# Protein levels in human HAP1 cells lacking the NatC subunits NAA30, NAA35 or NAA38

NatC is an N-terminal acetyltransferase complex. NAA30 is its catalytic subunit, NAA35 is the large auxiliary subunit and NAA38 is the small subunit. It acetylates protein N-termini in which the initiator methionine is followed by a hydrophobic residue, such as ML-, MI-, MF- or MY-. Wild-type HAP1 cells, a near-haploid human line derived from chronic myeloid leukaemia cells, were compared with HAP1 lines in which each of the three NatC subunit genes had been knocked out.

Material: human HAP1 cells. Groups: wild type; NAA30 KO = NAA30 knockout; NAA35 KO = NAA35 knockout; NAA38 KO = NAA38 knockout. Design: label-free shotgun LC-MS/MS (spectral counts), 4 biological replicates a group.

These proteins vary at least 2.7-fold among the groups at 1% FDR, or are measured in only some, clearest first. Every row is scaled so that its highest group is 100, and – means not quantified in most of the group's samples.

• FLNC: wild type = 3, NAA30 KO = 90, NAA35 KO = 100, NAA38 KO = 84
• DYSF/MYOF: wild type = 6, NAA30 KO = 19, NAA35 KO = 29, NAA38 KO = 100
• AGL: wild type = 100, NAA30 KO = 23, NAA35 KO = 3, NAA38 KO = 3
• CTSC: wild type = 100, NAA30 KO = 59, NAA35 KO = 46, NAA38 KO = 7
• PCK1/PCK2: wild type = 12, NAA30 KO = 80, NAA35 KO = 100, NAA38 KO = 82
• KIF1C/KIF1A: wild type = 8, NAA30 KO = 99, NAA35 KO = 77, NAA38 KO = 100
• MCAM: wild type = 13, NAA30 KO = 77, NAA35 KO = 81, NAA38 KO = 100
• GPD2: wild type = 16, NAA30 KO = 69, NAA35 KO = 74, NAA38 KO = 100
• LMO7: wild type = 12, NAA30 KO = 71, NAA35 KO = 73, NAA38 KO = 100
• MMUT: wild type = 67, NAA30 KO = 41, NAA35 KO = 12, NAA38 KO = 100
• CAPNS1: wild type = 100, NAA30 KO = 21, NAA35 KO = 14, NAA38 KO = 23
• ARID3B: wild type = 24, NAA30 KO = 94, NAA35 KO = 100, NAA38 KO = 49
• UGP2: wild type = 100, NAA30 KO = 43, NAA35 KO = 19, NAA38 KO = 21
• EPPK1: wild type = 100, NAA30 KO = 30, NAA35 KO = 33, NAA38 KO = 37
• DPYSL5: wild type = 100, NAA30 KO = 70, NAA35 KO = 17, NAA38 KO = 37
• PRCP: wild type = 19, NAA30 KO = 91, NAA35 KO = 100, NAA38 KO = 74
• LAMB1: wild type = 26, NAA30 KO = 78, NAA35 KO = 100, NAA38 KO = 78
• TP53BP1: wild type = 31, NAA30 KO = 85, NAA35 KO = 100, NAA38 KO = 74
• MACROH2A1: wild type = 100, NAA30 KO = 34, NAA35 KO = 37, NAA38 KO = 44
• SMS: wild type = 83, NAA30 KO = 85, NAA35 KO = 100, NAA38 KO = 21
• AFDN: wild type = 24, NAA30 KO = 80, NAA35 KO = 77, NAA38 KO = 100
• MOV10: wild type = 31, NAA30 KO = 96, NAA35 KO = 100, NAA38 KO = 78
• COMT: wild type = 26, NAA30 KO = 68, NAA35 KO = 82, NAA38 KO = 100
• MAVS: wild type = 30, NAA30 KO = 100, NAA35 KO = 82, NAA38 KO = 93
• NOP9: wild type = 35, NAA30 KO = 92, NAA35 KO = 85, NAA38 KO = 100
• SCFD1: wild type = 32, NAA30 KO = 98, NAA35 KO = 89, NAA38 KO = 100
• PLOD1: wild type = 32, NAA30 KO = 73, NAA35 KO = 100, NAA38 KO = 93
• POLD1: wild type = 100, NAA30 KO = 63, NAA35 KO = 31, NAA38 KO = 47
• MYO1C: wild type = 31, NAA30 KO = 95, NAA35 KO = 92, NAA38 KO = 100
• LTA4H: wild type = 100, NAA30 KO = 48, NAA35 KO = 30, NAA38 KO = 33
• LIMA1: wild type = 32, NAA30 KO = 68, NAA35 KO = 100, NAA38 KO = 79
• PYCR1: wild type = 100, NAA30 KO = 50, NAA35 KO = 35, NAA38 KO = 61
• IGF2R: wild type = 35, NAA30 KO = 89, NAA35 KO = 92, NAA38 KO = 100

Calpain small subunit CAPNS1, whose N-terminus starts MF- and fits a NatC-type substrate, is lower in all three knockouts than in wild type. Filamin-C, KIF1C, MCAM, GPD2 and LMO7 are higher in every knockout, while the glycogen enzymes AGL and UGP2 are lower. Each knockout is a single clone, one was derived separately from the others, and all are compared with one wild-type line, so some differences may reflect clonal variation rather than loss of N-terminal acetylation.